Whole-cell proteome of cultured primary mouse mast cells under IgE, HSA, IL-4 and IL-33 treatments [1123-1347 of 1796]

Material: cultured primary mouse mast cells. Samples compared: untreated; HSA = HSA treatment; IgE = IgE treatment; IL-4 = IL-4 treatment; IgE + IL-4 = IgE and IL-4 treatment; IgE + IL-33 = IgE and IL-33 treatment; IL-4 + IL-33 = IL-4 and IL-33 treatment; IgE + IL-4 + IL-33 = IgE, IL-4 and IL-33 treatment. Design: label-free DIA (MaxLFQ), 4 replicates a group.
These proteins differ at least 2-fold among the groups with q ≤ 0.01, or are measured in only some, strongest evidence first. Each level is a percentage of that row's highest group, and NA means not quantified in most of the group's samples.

symbol,name,untreated,HSA,IgE,IL-4,IgE + IL-4,IgE + IL-33,IL-4 + IL-33,IgE + IL-4 + IL-33
Plp2,Proteolipid protein 2,97,100,83,56,62,76,45,47
Lig1,DNA ligase 1,100,83,77,50,48,69,58,43
Gnl3,Guanine nucleotide-binding protein-like 3,100,90,82,67,54,69,60,50
Noc4l,Nucleolar complex protein 4 homolog,100,89,69,51,43,64,53,49
Adam8,Disintegrin and metalloproteinase domain-containing protein 8,NA,42,NA,48,NA,75,100,73
Prss34,Mast cell protease-11,26,31,40,29,69,28,50,100
Emc2,ER membrane protein complex subunit 2,49,54,59,57,65,86,84,100
Elac1,Zinc phosphodiesterase ELAC protein 1,66,66,71,67,100,44,43,44
Incenp,Inner centromere protein,100,97,95,64,73,68,70,34
Tmem94,Transmembrane protein 94,49,42,NA,69,85,45,100,77
Garem1,GRB2-associated and regulator of MAPK protein,89,84,100,62,77,60,44,44
Bub1b,Mitotic checkpoint serine/threonine-protein kinase BUB1 beta,100,88,84,74,100,53,37,NA
Sec14l1,SEC14-like protein 1,74,72,60,54,47,86,91,100
Abitram,Protein Abitram,53,49,55,62,57,84,100,94
Acot9,"Acyl-coenzyme A thioesterase 9, mitochondrial",84,82,98,41,59,100,51,70
Aph1a,Gamma-secretase subunit APH-1A,50,62,57,70,100,46,62,78
Ddx49,Probable ATP-dependent RNA helicase DDX49,100,84,74,49,35,82,88,75
Dhx36,ATP-dependent DNA/RNA helicase DHX36,72,76,70,67,100,45,46,54
Tnpo1,Transportin-1,100,77,70,57,42,68,61,66
Stag2,Cohesin subunit SA-2,100,79,74,54,44,70,56,53
Apc,Adenomatous polyposis coli protein,98,100,97,80,75,72,53,46
Rpl22,Large ribosomal subunit protein eL22,47,44,57,78,74,82,100,92
Rps10,Small ribosomal subunit protein eS10,50,56,61,82,77,88,100,100
Tvp23b,Golgi apparatus membrane protein TVP23 homolog B,40,53,49,66,88,NA,65,100
Dhx35,RNA helicase,100,92,54,NA,NA,39,33,30
Trim33,E3 ubiquitin-protein ligase TRIM33,100,86,80,59,49,76,57,53
Ppp2r1b,Serine/threonine-protein phosphatase 2A 65 kDa regulatory subunit A beta isoform,79,71,64,61,42,82,86,100
Prpf18,Pre-mRNA-splicing factor 18,85,80,93,87,100,58,60,44
Sh2d1b,SH2 domain-containing protein 1B,85,76,100,43,46,97,50,63
Mrps18a,Large ribosomal subunit protein mL66,100,67,58,72,52,59,50,38
Gfm2,"Ribosome-releasing factor 2, mitochondrial",71,60,77,46,32,100,74,76
Serinc3,Serine incorporator 3,54,61,53,64,100,44,88,84
Cntln,Centlein,93,100,100,74,62,72,58,45
Ints4,Integrator complex subunit 4,100,83,73,57,45,67,58,54
Dhcr7,7-dehydrocholesterol reductase,40,47,42,57,52,42,61,100
Tango6,Transport and Golgi organization protein 6 homolog,100,79,73,NA,NA,NA,NA,39
Spi1,Transcription factor PU.1,95,90,85,100,98,98,65,46
Ckap2,Cytoskeleton-associated protein 2,100,97,83,71,75,72,78,38
Med8,Mediator of RNA polymerase II transcription subunit 8,73,89,85,86,100,59,59,47
Rnf19b,E3 ubiquitin-protein ligase RNF19B,36,61,64,100,86,NA,92,69
Rtn3,Reticulon-3,47,47,49,50,65,60,75,100
Leo1,RNA polymerase-associated protein LEO1,74,80,72,89,100,54,62,47
Prkci,Protein kinase C iota type,54,75,69,86,91,47,86,100
Rhob,Rho-related GTP-binding protein RhoB,54,45,39,47,44,64,100,100
Tmtc3,Protein O-mannosyl-transferase TMTC3,100,71,53,60,63,40,47,40
Mcts1,Malignant T-cell-amplified sequence 1,48,53,47,57,100,45,50,64
Slc25a1,"Tricarboxylate transport protein, mitochondrial",40,38,54,43,55,61,75,100
Pigo,"GPI ethanolamine phosphate transferase 3, catalytic subunit",98,80,100,65,41,82,56,50
Gngt2,Guanine nucleotide-binding protein G(I)/G(S)/G(O) subunit gamma-T2,70,84,90,70,63,100,53,50
Irf5,Interferon regulatory factor 5,48,51,29,45,NA,100,67,92
Kctd9,BTB/POZ domain-containing protein KCTD9,73,69,58,49,43,86,97,100
Atraid,All-trans retinoic acid-induced differentiation factor,48,49,58,71,100,51,66,69
Kdm2a,Lysine-specific demethylase 2A,100,94,87,62,50,81,53,53
Slc17a5,Sialin,57,61,64,55,100,71,44,53
Trim24,Transcription intermediary factor 1-alpha,83,79,69,61,44,98,100,72
Nid1,Nidogen-1,55,40,44,83,100,45,52,56
Nop10,H/ACA ribonucleoprotein complex subunit 3,94,91,96,79,100,59,38,62
Chkb,Choline/ethanolamine kinase,100,93,71,74,74,64,46,56
Atp8a1,Phospholipid-transporting ATPase IA,48,60,62,82,100,52,63,68
Cdkal1,Threonylcarbamoyladenosine tRNA methylthiotransferase,90,91,93,70,44,100,77,71
Zscan21,Zinc finger and SCAN domain-containing protein 21,68,76,79,89,100,50,60,41
Hsd17b12,Very-long-chain 3-oxoacyl-CoA reductase,74,72,76,43,42,77,63,100
Nsmce1,Non-structural maintenance of chromosomes element 1 homolog,100,69,75,47,49,81,78,70
Atp6v0a2,V-type proton ATPase 116 kDa subunit a 2,55,64,66,74,100,48,67,78
Ctdspl,CTD small phosphatase-like protein,54,54,44,60,66,62,81,100
Pbk,Lymphokine-activated killer T-cell-originated protein kinase,100,84,72,55,51,53,49,42
Cenpq,Centromere protein Q,100,79,97,71,82,47,40,31
Mef2a,Myocyte-specific enhancer factor 2A,97,100,89,83,79,84,46,NA
Cdipt,CDP-diacylglycerol--inositol 3-phosphatidyltransferase,40,45,50,40,51,54,65,100
Arhgdia,Rho GDP-dissociation inhibitor 1,47,56,63,54,68,86,70,100
Runx3,Runt-related transcription factor 3,77,74,77,58,49,100,76,65
Aamp,Angio-associated migratory protein,78,68,60,48,46,73,85,100
Spryd7,SPRY domain-containing protein 7,58,53,57,44,55,77,72,100
Acap3,"ArfGAP with coiled-coil, ankyrin repeat and PH domains 3",100,91,86,57,56,60,60,42
Ywhah,14-3-3 protein eta,52,55,47,47,45,86,77,100
Maz,Myc-associated zinc finger protein,100,100,70,72,56,45,51,46
Slc16a3,Monocarboxylate transporter 4,50,60,65,71,100,54,72,93
Stt3a,Dolichyl-diphosphooligosaccharide--protein glycosyltransferase subunit STT3A,47,54,55,39,41,63,65,100
Phlpp1,PH domain leucine-rich repeat-containing protein phosphatase 1,94,100,94,51,83,89,42,NA
Pja1,E3 ubiquitin-protein ligase Praja-1,58,67,46,90,81,62,100,87
Spata13,Spermatogenesis-associated protein 13,87,84,100,64,33,53,45,54
Serpini1,Neuroserpin,60,49,55,66,100,34,49,48
Zmiz2,Zinc finger MIZ domain-containing protein 2,91,81,85,68,44,100,95,82
Wdhd1,WD repeat and HMG-box DNA-binding protein 1,100,88,84,66,56,62,63,40
Ltn1,E3 ubiquitin-protein ligase listerin,100,89,73,67,45,78,65,57
Timm8b,Mitochondrial import inner membrane translocase subunit Tim8 B,44,42,52,63,77,68,100,86
Bicra,BRD4-interacting chromatin-remodeling complex-associated protein,100,97,85,93,60,90,65,47
Glrx,Glutaredoxin-1,46,51,54,62,96,75,87,100
Mroh1,Maestro heat-like repeat-containing protein family member 1,42,59,59,75,100,55,65,86
Cd151,CD151 antigen,46,70,63,59,88,47,80,100
Pfkfb4,"6-phosphofructo-2-kinase/fructose-2,6-bisphosphatase 4",67,69,78,69,100,52,49,55
Mbip,MAP3K12-binding inhibitory protein 1,83,82,87,100,94,70,70,47
Nmd3,60S ribosomal export protein NMD3,75,85,100,49,53,91,91,90
Hmgn5,High mobility group nucleosome-binding domain-containing protein 5,99,100,98,86,78,56,54,45
Mettl18,Histidine protein methyltransferase 1 homolog,90,86,100,66,39,88,84,53
Arsb,Arylsulfatase B,48,47,54,64,100,31,30,38
Ccnb1,G2/mitotic-specific cyclin-B1,46,62,26,NA,NA,72,100,32
Prune2,Protein prune homolog 2,69,74,76,38,87,100,48,93
Gstt3,Glutathione S-transferase theta-3,100,87,74,50,61,76,48,48
Tiprl,TIP41-like protein,60,53,56,49,54,82,77,100
Med20,Mediator of RNA polymerase II transcription subunit 20,100,77,72,63,37,78,60,72
Gga2,ADP-ribosylation factor-binding protein GGA2,91,85,100,68,91,49,52,71
Trim59,Tripartite motif-containing protein 59,91,100,73,95,NA,67,32,NA
Atp2b4,Plasma membrane calcium-transporting ATPase 4,61,65,69,39,60,100,52,63
Traf2,TNF receptor-associated factor 2,54,47,56,NA,NA,97,93,100
Ogdh,2-oxoglutarate dehydrogenase complex component E1,72,60,74,47,45,100,89,91
Srgn,Serglycin,46,61,52,98,100,38,66,50
Hvcn1,Voltage-gated hydrogen channel 1,59,69,75,98,100,45,86,91
Kmt2a,Histone-lysine N-methyltransferase 2A,96,91,100,71,57,100,61,47
Tusc2,Tumor suppressor candidate 2,64,65,81,82,100,42,60,45
Hmmr,Hyaluronan mediated motility receptor,100,100,84,65,70,59,66,39
Spdl1,Protein Spindly,100,85,62,66,39,75,65,43
Nkap,NF-kappa-B-activating protein,93,100,96,87,96,66,57,45
Eef1g,Elongation factor 1-gamma,51,53,45,48,45,64,75,100
Selplg,P-selectin glycoprotein ligand 1,70,70,64,100,83,39,93,57
Piezo1,Piezo-type mechanosensitive ion channel component 1,49,49,51,50,63,88,100,80
Prkdc,DNA-dependent protein kinase catalytic subunit,100,85,88,64,58,75,57,47
Mob2,MOB kinase activator 2,69,65,61,48,49,100,65,83
Lmbrd1,Lysosomal cobalamin transport escort protein LMBD1,43,48,49,66,100,46,54,53
Aldh2,"Aldehyde dehydrogenase, mitochondrial",89,74,81,43,36,100,54,68
Osbpl3,Oxysterol-binding protein-related protein 3,100,97,80,82,66,59,64,38
Rnf11,RING finger protein 11,63,53,57,91,92,44,100,78
Pex11b,Peroxisomal membrane protein 11B,83,86,100,54,64,69,40,53
Gemin8,Gem-associated protein 8,92,79,83,100,81,44,64,48
Sun1,SUN domain-containing protein 1,81,88,77,51,43,100,82,94
Snrnp200,U5 small nuclear ribonucleoprotein 200 kDa helicase,98,88,86,54,48,100,84,90
Rad17,Cell cycle checkpoint protein RAD17,87,77,90,91,35,100,69,81
Pdgfa,Platelet-derived growth factor subunit A,66,77,74,47,59,100,75,79
Cib1,Calcium and integrin-binding protein 1,64,49,61,80,78,71,100,93
Utp6,U3 small nucleolar RNA-associated protein 6 homolog,93,100,83,50,66,61,50,56
Rif1,Telomere-associated protein RIF1,100,97,82,69,63,61,64,37
Zscan26,Zinc finger and SCAN domain-containing protein 26,75,100,96,61,82,62,56,33
Nmnat3,Nicotinamide/nicotinic acid mononucleotide adenylyltransferase 3,100,86,71,60,100,49,27,62
Gne,Bifunctional UDP-N-acetylglucosamine 2-epimerase/N-acetylmannosamine kinase,63,77,62,52,46,64,77,100
Rfesd,Rieske domain-containing protein,79,NA,42,NA,43,39,78,100
Spring1,SREBP regulating gene protein,49,61,54,97,95,51,100,73
Hras,GTPase HRas,46,54,55,58,100,66,87,83
Pter,N-acetyltaurine hydrolase,100,89,76,76,79,46,56,64
Slc31a1,High affinity copper uptake protein 1,44,63,73,53,100,36,64,75
Fzd7,Frizzled-7,94,88,72,79,100,49,82,94
Txnrd1,"Thioredoxin reductase 1, cytoplasmic",57,67,65,43,45,100,67,89
Mcoln1,Mucolipin-1,40,53,59,60,100,48,60,60
Tagln2,Transgelin-2,47,52,59,68,76,86,100,96
Ctsa,Lysosomal protective protein,42,46,42,52,53,51,74,100
Ssr1,Translocon-associated protein subunit alpha,48,53,56,93,100,54,77,68
Actn1,Alpha-actinin-1,100,86,75,80,60,66,46,48
Wdr55,WD repeat-containing protein 55,100,72,70,NA,NA,43,52,41
Ubxn2a,UBX domain-containing protein 2A,38,38,53,69,80,69,100,77
Ccdc50,Coiled-coil domain-containing protein 50,45,47,47,77,56,69,100,81
Morc2a,ATPase MORC2A,100,94,79,74,56,80,67,49
Nfic,Nuclear factor 1 C-type,88,89,89,91,100,55,45,56
Ngrn,Neugrin,100,85,73,89,74,50,59,45
Ccny,Cyclin-Y,100,93,78,85,73,60,57,49
Aqr,RNA helicase aquarius,98,97,97,42,48,100,62,68
Dtymk,Thymidylate kinase,86,90,89,53,50,100,70,79
Calu,Calumenin,49,66,61,92,100,55,67,66
Ferry3,FERRY endosomal RAB5 effector complex subunit 3,100,95,85,60,63,64,56,47
Rps15,Small ribosomal subunit protein uS19,49,63,68,79,88,94,99,100
Znf451,E3 SUMO-protein ligase ZNF451,100,91,88,46,40,79,64,86
Wdr43,WD repeat-containing protein 43,100,78,73,49,55,58,46,57
Nsun6,tRNA (cytosine(72)-C(5))-methyltransferase NSUN6,70,95,100,64,77,73,48,56
Mcrip1,Mapk-regulated corepressor-interacting protein 1,48,51,42,87,72,63,100,76
Selenoh,Selenoprotein H,39,39,64,42,40,100,79,93
Nab2,NGFI-A-binding protein 2,99,94,100,86,83,58,44,49
Aars2,"Alanine--tRNA ligase, mitochondrial",100,75,100,85,52,70,61,41
Lcp1,Plastin-2,58,51,47,70,58,80,88,100
Yif1b,Protein YIF1B,33,46,34,47,39,49,63,100
Abhd12,Lysophosphatidylserine lipase ABHD12,50,63,62,59,72,73,68,100
Sfxn2,Sideroflexin-2,70,73,100,45,52,72,64,35
Carm1,Histone-arginine methyltransferase CARM1,100,72,82,53,34,67,43,56
Susd2,Sushi domain-containing protein 2,NA,NA,NA,45,58,51,86,100
Lamp2,Lysosome-associated membrane glycoprotein 2,48,58,61,69,100,62,56,53
RtcA,RNA 3'-terminal phosphate cyclase,64,64,58,51,46,65,69,100
Nadk2,"NAD kinase 2, mitochondrial",100,82,97,49,90,93,48,32
Tubb5,Tubulin beta-5 chain,41,45,51,42,53,66,100,99
Mcat,"Malonyl-CoA-acyl carrier protein transacylase, mitochondrial",45,38,37,63,87,48,100,78
Ywhag,14-3-3 protein gamma,44,49,45,55,54,69,73,100
Pc,"Pyruvate carboxylase, mitochondrial",78,67,79,47,39,100,66,78
Flt3lg,Fms-related tyrosine kinase 3 ligand,73,84,100,98,93,48,49,53
Sh3bgrl,Adapter Sh3bgrl,43,50,48,84,77,86,97,100
Hikeshi,Protein Hikeshi,83,70,82,48,43,100,66,77
Psen1,Presenilin-1,56,65,67,71,100,47,58,63
Baz2b,Bromodomain adjacent to zinc finger domain protein 2B,96,91,100,99,100,61,55,49
Gpatch2,G patch domain-containing protein 2,89,89,86,91,100,59,64,46
Iws1,Protein IWS1 homolog,61,75,70,100,98,53,66,49
Epdr1,Mammalian ependymin-related protein 1,63,55,66,41,58,67,86,100
Ncf1,Neutrophil cytosol factor 1,57,58,58,47,55,100,77,72
Dctn5,Dynactin subunit 5,46,57,58,77,100,69,67,83
Mcm3ap,Germinal-center associated nuclear protein,100,88,84,69,69,72,50,45
Hsd17b10,3-hydroxyacyl-CoA dehydrogenase type-2,61,49,65,69,100,57,73,92
Dad1,Dolichyl-diphosphooligosaccharide--protein glycosyltransferase subunit DAD1,38,42,41,39,40,51,70,100
Mtr,Methionine synthase,100,63,81,63,37,78,61,69
Mapk8,Mitogen-activated protein kinase 8,72,78,100,89,81,53,54,40
Cdk19,Cyclin-dependent kinase 19,84,94,100,70,43,71,44,63
Prkar1a,cAMP-dependent protein kinase type I-alpha regulatory subunit,51,51,50,69,66,78,92,100
Acsf3,"Malonate--CoA ligase ACSF3, mitochondrial",95,82,100,74,80,78,39,62
Lto1,Protein LTO1 homolog,NA,NA,NA,92,100,34,41,38
Anxa7,Annexin A7,70,67,62,45,44,100,70,91
Ndc1,Nucleoporin NDC1,88,83,100,64,49,78,66,51
Me2,"NAD-dependent malic enzyme, mitochondrial",90,79,100,47,51,98,54,59
Gpalpp1,GPALPP motifs-containing protein 1,84,91,93,82,100,52,52,46
Mrpl4,Large ribosomal subunit protein uL4m,100,72,88,61,49,84,75,45
Nudt2,Bis(5'-nucleosyl)-tetraphosphatase [asymmetrical],46,52,55,57,58,64,82,100
Ddx47,Probable ATP-dependent RNA helicase DDX47,90,84,89,49,59,100,72,88
Npm3,Nucleoplasmin-3,81,71,55,97,84,39,100,69
Cdc42ep4,Cdc42 effector protein 4,74,68,79,68,100,31,47,52
Ints10,Integrator complex subunit 10,86,60,68,38,47,91,79,100
Ids,Iduronate 2-sulfatase,43,46,50,58,86,55,76,100
Ndufaf1,"Complex I intermediate-associated protein 30, mitochondrial",100,73,81,49,45,68,56,57
Znf768,Zinc finger protein 768,65,82,88,76,100,54,49,40
Ttyh3,Protein tweety homolog 3,56,71,67,57,100,48,48,52
Myl12a,"Myosin, light chain 12A, regulatory, non-sarcomeric",45,56,49,91,81,94,100,90
Xpnpep3,Xaa-Pro aminopeptidase 3,80,86,97,49,45,100,71,86
Prkce,Protein kinase C epsilon type,57,49,63,49,52,100,62,72
Slc41a3,Solute carrier family 41 member 3,64,74,74,78,100,45,61,76
Fbxo38,F-box only protein 38,100,88,85,71,65,78,50,39
Cmas,N-acylneuraminate cytidylyltransferase,67,69,87,55,81,100,45,70
Mtif3,"Translation initiation factor IF-3, mitochondrial",79,77,82,92,100,55,63,47
Vwa5a,von Willebrand factor A domain-containing protein 5A,46,48,46,48,56,65,70,100
Cbx6,Chromobox protein homolog 6,90,93,100,70,63,78,55,45
Tor1a,Torsin-1A,95,86,97,49,51,100,66,92
Pmf1,Polyamine-modulated factor 1,100,89,96,71,73,56,59,38
Tut1,Speckle targeted PIP5K1A-regulated poly(A) polymerase,88,100,81,74,59,65,50,50
Tada2b,Transcriptional adapter,100,86,76,91,68,65,55,48
Chd1,Chromodomain-helicase-DNA-binding protein 1,83,100,98,94,83,66,65,49